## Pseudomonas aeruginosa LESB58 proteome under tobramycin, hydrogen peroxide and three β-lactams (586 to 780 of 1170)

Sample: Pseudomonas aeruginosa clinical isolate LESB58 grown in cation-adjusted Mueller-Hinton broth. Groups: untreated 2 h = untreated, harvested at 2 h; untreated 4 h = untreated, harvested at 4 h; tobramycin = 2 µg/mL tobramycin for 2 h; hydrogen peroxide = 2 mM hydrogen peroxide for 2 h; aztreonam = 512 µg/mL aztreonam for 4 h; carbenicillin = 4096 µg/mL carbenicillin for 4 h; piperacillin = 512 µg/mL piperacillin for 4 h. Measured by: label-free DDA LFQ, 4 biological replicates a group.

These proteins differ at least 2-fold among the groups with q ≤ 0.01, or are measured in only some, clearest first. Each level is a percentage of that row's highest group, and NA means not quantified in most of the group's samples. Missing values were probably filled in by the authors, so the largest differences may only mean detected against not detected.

Gene,Description,untreated 2 h,untreated 4 h,tobramycin,hydrogen peroxide,aztreonam,carbenicillin,piperacillin
PA4461,Lipopolysaccharide export system ATP-binding protein LptB,44,41,43,52,51,100,51
oprE,Anaerobically-induced outer membrane porin OprE,55,48,53,62,55,100,56
clpB,Chaperone protein ClpB,72,71,100,66,81,49,84
PA2854,"L,D-TPase catalytic domain-containing protein",61,75,51,100,36,43,34
nqrC,Na(+)-translocating NADH-quinone reductase subunit C,54,54,49,46,62,100,64
PA4675,Ferric aerobactin receptor,41,74,39,39,87,86,100
hudA,Pyrrole-2-carboxylic acid decarboxylase,68,59,70,100,68,28,57
kdsB,3-deoxy-manno-octulosonate cytidylyltransferase,48,49,47,100,53,26,47
UPI000188FCA1,,56,37,18,100,22,15,9
pqsH,2-heptyl-3-hydroxy-4(1H)-quinolone synthase,51,75,43,56,100,73,95
moaB2,Molybdenum cofactor biosynthesis protein B,95,85,100,97,92,49,94
alg8,Mannuronan synthase,29,14,17,35,18,100,13
ychF,Ribosome-binding ATPase YchF,77,90,66,71,100,44,99
glpF,Glycerol uptake facilitator protein,32,28,49,36,42,100,35
PA5291,Probable choline transporter,37,39,33,21,47,100,60
PA2044,Cysteine protease,67,90,32,100,22,43,22
pscB,Type III export apparatus protein,72,91,37,25,100,38,79
fliD,B-type flagellar hook-associated protein 2,64,86,74,42,100,43,99
serA,D-3-phosphoglycerate dehydrogenase,79,78,87,100,97,48,94
zwf,Glucose-6-phosphate 1-dehydrogenase,76,83,83,50,96,62,100
panC,Pantothenate synthetase,82,92,71,59,100,46,97
speC,ornithine decarboxylase,70,70,58,100,78,40,74
aruC,Succinylornithine transaminase/acetylornithine aminotransferase,85,96,84,100,95,49,92
guaA,GMP synthase [glutamine-hydrolyzing],83,79,79,100,81,49,77
PA0046,DUF4810 domain-containing protein,44,11,21,26,27,100,40
dsbC,Thiol:disulfide interchange protein,88,100,74,93,40,54,38
prfA,Peptide chain release factor 1,57,65,48,59,100,27,89
roxR,RoxR,63,63,65,100,50,40,47
fabB,3-oxoacyl-[acyl-carrier-protein] synthase 1,100,78,87,56,72,44,68
dapB,4-hydroxy-tetrahydrodipicolinate reductase,71,75,100,68,85,45,84
PA4961,Histidine kinase,47,42,54,39,49,100,50
tssK1,Type VI secretion system baseplate component TssK1,37,27,37,21,27,100,29
plsB,Glycerol-3-phosphate acyltransferase,43,36,32,18,29,100,39
PA4390,Peptide chain release factor RF-3,27,27,14,25,25,100,28
PA4352,UspA domain-containing protein,63,59,67,100,48,45,43
PA2552,3-sulfinopropanoyl-CoA desulfinase,64,70,78,100,70,42,86
pslH,PslH,24,52,51,87,35,100,35
PA5527,Knr4/Smi1-like domain-containing protein,82,64,25,100,25,36,17
PA2868,Terminase,30,19,26,100,30,29,16
pntB,NAD(P) transhydrogenase subunit beta,56,48,72,75,43,100,43
PA3469,Bacterial bifunctional deaminase-reductase C-terminal domain-containing protein,58,80,52,42,98,21,100
PA1516,2-oxo-4-hydroxy-4-carboxy-5-ureidoimidazoline decarboxylase,32,100,27,33,64,36,42
PA4872,Oxaloacetate decarboxylase,74,87,68,55,98,42,100
PA3677,Probable Resistance-Nodulation-Cell Division (RND) efflux membrane fusion protein,33,50,22,17,71,100,82
PA1339,Amino acid ABC transporter ATP binding protein,51,78,57,23,100,75,93
PA1433,EAL domain-containing protein,26,30,24,44,24,100,28
PA4441,Z-ring associated protein G,49,51,54,38,54,100,60
PA5138,Solute-binding protein family 3/N-terminal domain-containing protein,59,65,62,100,37,60,28
PA0534,FAD dependent oxidoreductase domain-containing protein,32,40,56,100,19,29,27
PA4676,Carbonic anhydrase,85,85,85,81,96,42,100
UPI0001545FBE,,36,36,28,100,22,16,23
PA0838,Glutathione peroxidase,46,52,53,100,43,28,38
PA1768,Retropepsin-like aspartic endopeptidase domain-containing protein,79,74,69,100,52,37,45
PA4642,Aminopeptidase,73,100,67,57,96,46,90
UPI0003D59687,,17,13,19,100,21,18,15
PA0663,Uncharacterized protein,54,44,16,17,17,100,10
mmsB,3-hydroxyisobutyrate dehydrogenase,45,57,63,100,35,24,44
grx,Glutaredoxin,69,100,37,29,59,27,47
PA5194,Phosphatidic acid phosphatase type 2/haloperoxidase domain-containing protein,34,33,28,8,35,100,39
PA0073,Probable ATP-binding component of ABC transporter,11,17,26,25,25,100,19
PA3822,Sec translocon accessory complex subunit YajC,44,44,49,43,54,100,60
PA5335,YicC family protein,71,73,71,100,90,26,84
PA2321,Gluconokinase,60,38,84,100,41,50,28
PA4374,Probable Resistance-Nodulation-Cell Division (RND) efflux membrane fusion protein,64,32,46,27,48,100,50
PA3286,Beta-ketodecanoyl-[acyl-carrier-protein] synthase,100,81,92,77,69,44,65
PA1226,Probable transcriptional regulator,82,85,84,100,75,31,67
fdnI,"Nitrate-inducible formate dehydrogenase, gamma subunit",20,45,36,12,54,100,25
dnaJ,Chaperone protein DnaJ,70,66,100,47,82,67,85
PA4793,DUF4136 domain-containing protein,39,22,63,100,15,75,21
pta,Phosphate acetyltransferase,64,77,79,100,83,41,75
PA2462,Filamentous haemagglutinin FhaB/tRNA nuclease CdiA-like TPS domain-containing protein,13,20,9,20,38,100,35
PA3690,P-type Zn(2+) transporter,48,29,57,77,59,100,49
gcvT,Aminomethyltransferase,64,69,59,100,69,35,65
cycH,Cytochrome c-type biogenesis protein CycH,51,53,50,49,58,100,59
PA0102,Carbonic anhydrase,97,83,100,58,76,40,73
PA3093,CN hydrolase domain-containing protein,26,22,45,37,34,100,42
PA5076,Probable binding protein component of ABC transporter,89,100,73,82,35,58,32
ccoO2,"Cytochrome c oxidase, cbb3-type, CcoO subunit",53,50,63,71,36,100,43
PA4429,Probable cytochrome c1,47,48,45,53,48,100,53
PA2695,DUF1615 domain-containing protein,47,37,62,21,56,100,58
xcpQ,Secretin XcpQ,63,48,65,69,50,100,51
glyA2,Serine hydroxymethyltransferase 2,28,34,54,100,11,34,13
ftsX,Cell division protein FtsX,37,39,48,52,53,100,52
PA3753,Uncharacterized protein PA3753,67,82,63,100,98,34,100
leuB,3-isopropylmalate dehydrogenase,91,87,85,100,88,49,88
PA5176,Nudix hydrolase domain-containing protein,42,44,49,100,51,22,41
PA2491,Probable oxidoreductase,65,79,66,100,76,41,69
PA4431,Ubiquinol-cytochrome c reductase iron-sulfur subunit,49,44,58,76,47,100,48
cysM,Cysteine synthase B,80,100,83,76,95,45,92
hemL,"Glutamate-1-semialdehyde 2,1-aminomutase",66,71,66,100,75,38,70
pyrD,Dihydroorotate dehydrogenase (quinone),49,47,52,46,55,100,53
clpP1,ATP-dependent Clp protease proteolytic subunit 1,94,100,94,78,99,49,100
bioD,ATP-dependent dethiobiotin synthetase BioD,100,83,63,84,66,32,58
liuB,"Methylcrotonyl-CoA carboxylase, beta-subunit",50,76,66,90,96,46,100
cobH,Precorrin-8X methylmutase,100,72,37,19,62,22,57
PA4916,Nudix hydrolase domain-containing protein,54,73,57,100,85,42,87
pagL,Lipid A deacylase PagL,67,69,66,45,75,100,80
msuD,Methanesulfonate monooxygenase,19,58,15,16,93,19,100
ilvA1,L-threonine dehydratase,72,84,70,65,96,44,100
aguA,Agmatine deiminase,75,85,83,100,89,46,96
PA3675,DUF4197 domain-containing protein,73,100,60,87,45,56,43
PA1611,Sensory/regulatory protein RpfC,40,32,45,26,38,100,32
PA4456,Intermembrane phospholipid transport system ATP-binding protein MlaF,43,43,52,39,55,100,56
tse4,Toxin protein Tse4,58,32,73,25,20,100,35
PA5046,NADP-dependent malic enzyme,67,70,72,100,71,45,69
PA5414,Uncharacterized protein,54,50,56,40,61,100,68
dnaN,Beta sliding clamp,76,83,80,83,97,46,100
bamB,Outer membrane protein assembly factor BamB,49,49,52,56,59,100,58
PA1941,Cytochrome c domain-containing protein,27,30,29,12,58,100,65
PA4689,Mce/MlaD domain-containing protein,51,44,57,48,47,100,52
PA3453,UPF0502 protein PA3453,54,75,52,57,96,40,100
PA5080,Proline iminopeptidase,66,61,69,100,75,37,73
ftsK,DNA translocase FtsK,55,51,65,50,68,100,70
pssA,CDP-diacylglycerol--serine O-phosphatidyltransferase,49,55,43,37,68,100,72
prlC,oligopeptidase A,86,92,90,91,99,47,100
thrH,Phosphoserine phosphatase ThrH,72,85,63,53,92,40,100
PA1205,"Putative quercetin 2,3-dioxygenase PA1205",91,100,77,15,84,51,74
tktA,Transketolase,87,88,87,89,96,50,100
hutU,Urocanate hydratase,55,40,63,100,28,57,33
PA4321,DUF4350 domain-containing protein,28,17,30,22,41,100,54
sspA,Stringent starvation protein A,74,76,75,100,77,41,80
dapA,4-hydroxy-tetrahydrodipicolinate synthase,67,76,67,100,74,40,71
secY,Protein translocase subunit SecY,57,57,56,42,66,100,69
oprI,Major outer membrane lipoprotein,81,63,54,19,52,100,74
aruG,Arginine N-succinyltransferase subunit beta,84,91,93,91,92,49,100
lepB,Signal peptidase I,45,46,48,51,58,100,62
PA2725,Probable chaperone,37,52,23,34,76,88,100
pslB,Alginate biosynthesis protein AlgA,57,42,67,100,50,43,57
PA1652,Transmembrane protein,32,37,41,38,44,100,50
PA1271,Probable tonB-dependent receptor,71,61,30,51,53,100,59
PA3214,ABC-type transport auxiliary lipoprotein component domain-containing protein,43,33,58,67,51,100,47
PA3271,histidine kinase,40,42,47,30,39,100,37
hisD,Histidinol dehydrogenase,88,93,92,95,100,50,93
lap,Aminopeptidase,22,13,23,75,12,100,17
ccoQ2,"Cytochrome c oxidase, cbb3-type, CcoQ subunit",51,51,36,68,42,100,46
PA3896,Probable 2-hydroxyacid dehydrogenase,62,73,58,47,88,28,100
htpG,Chaperone protein HtpG,65,76,100,62,91,48,95
astE,Succinylglutamate desuccinylase,41,50,50,100,52,27,46
PA3332,Uncharacterized PhzA/B-like protein PA3332,48,95,24,53,100,93,81
glnA,Glutamine synthetase,69,64,77,100,72,44,76
carA,Carbamoyl phosphate synthase small chain,90,87,84,89,95,48,100
PA2607,Sulfurtransferase complex subunit TusB,37,46,100,64,66,19,69
PA3969,Metallo-beta-lactamase domain-containing protein,18,40,34,100,35,58,55
ribD,Riboflavin biosynthesis protein RibD,72,69,72,96,90,34,100
PA3804,HTH cro/C1-type domain-containing protein,54,50,50,47,51,100,57
PA1222,Membrane-bound lytic murein transglycosylase A,53,46,56,48,53,100,49
suhB,Nus factor SuhB,77,82,71,66,100,44,94
hcnC,Hydrogen cyanide synthase subunit HcnC,33,62,21,15,96,36,100
sodB,Superoxide dismutase [Fe],81,100,77,59,90,49,82
fabD,Malonyl CoA-acyl carrier protein transacylase,97,100,86,83,83,50,71
ilvE,Branched-chain-amino-acid aminotransferase,67,62,71,100,75,39,78
PA2525,Probable outer membrane protein,22,17,18,21,15,100,18
oprC,Copper transport outer membrane porin OprC,40,37,48,100,51,58,33
PA3350,Flagella basal body P-ring formation protein FlgA,62,100,50,25,25,33,21
PA2197,Enoyl reductase (ER) domain-containing protein,75,65,73,100,66,45,66
PA3417,Pyruvate dehydrogenase E1 component subunit alpha,40,50,32,100,15,61,14
putA,Bifunctional protein PutA,63,80,60,55,93,45,100
PA4579,Uncharacterized protein,50,34,48,24,29,100,31
rbsK,Ribokinase,21,100,45,37,71,24,77
hchA,Protein/nucleic acid deglycase HchA,59,59,65,100,43,43,42
PA4928,UPF0313 protein PA4928,25,31,21,100,54,48,49
fdx,2Fe-2S ferredoxin,72,75,69,100,72,40,59
ccmH,Cytochrome c-type biogenesis protein CcmH,45,46,54,64,53,100,59
PA2575,Nitroreductase domain-containing protein,71,86,71,100,82,41,80
liuR,Regulator of liu genes,69,91,100,67,91,39,89
cc4,Cytochrome c4,54,57,54,71,49,100,57
dsbE,Thiol:disulfide interchange protein DsbE,53,43,56,58,49,100,52
bamD,Outer membrane protein assembly factor BamD,51,50,56,49,62,100,62
ispB,Octaprenyl diphosphate synthase,100,93,81,94,91,49,79
argF,"Ornithine carbamoyltransferase, anabolic",77,90,74,61,100,48,98
nuh,Nonspecific ribonucleoside hydrolase,74,74,62,100,54,36,41
PA0805,DUF3509 domain-containing protein,42,37,22,100,17,22,16
PA3924,Probable medium-chain acyl-CoA ligase,65,85,94,96,29,100,31
PA2592,Putrescine/agmatine-binding protein,21,64,12,100,20,23,20
dacC,serine-type D-Ala-D-Ala carboxypeptidase,46,47,48,55,57,100,61
PA4503,Probable permease of ABC transporter,26,50,21,39,88,45,100
msbA,ATP-dependent lipid A-core flippase,55,46,62,58,53,100,55
tatC,Sec-independent protein translocase protein TatC,60,42,98,12,41,100,65
cynS,Cyanate hydratase,43,36,46,100,30,54,30
PA3669,DUF4340 domain-containing protein,36,37,29,27,57,100,44
nuoH,NADH-quinone oxidoreductase subunit H,44,42,38,47,45,100,49
purE,N5-carboxyaminoimidazole ribonucleotide mutase,90,89,87,83,96,49,100
PA2554,Probable short-chain dehydrogenase,71,99,75,100,91,47,89
dsbD1,Thiol:disulfide interchange protein DsbD 1,38,34,38,41,42,100,46
PA5062,Polyhydroxyalkanoic acid system protein,50,63,45,100,50,33,30
PA1518,5-hydroxyisourate hydrolase,50,100,52,35,99,41,81
nuoN,NADH-quinone oxidoreductase subunit N,45,41,47,33,45,100,52
oprF,Outer membrane porin F,52,52,52,50,49,100,51
tusD,Sulfurtransferase TusD homolog,74,61,57,100,67,33,66
nrdR,Transcriptional repressor NrdR,64,60,82,100,60,37,69
phzS,5-methylphenazine-1-carboxylate 1-monooxygenase,49,80,48,87,100,40,97
PA5120,Secreted protein,37,65,38,21,42,90,100
PA2667,MvaT DNA-binding domain-containing protein,50,47,59,43,55,100,60
algF,Alginate biosynthesis protein AlgF,17,18,17,34,32,100,30
PA5339,RidA family protein,81,100,76,98,90,46,83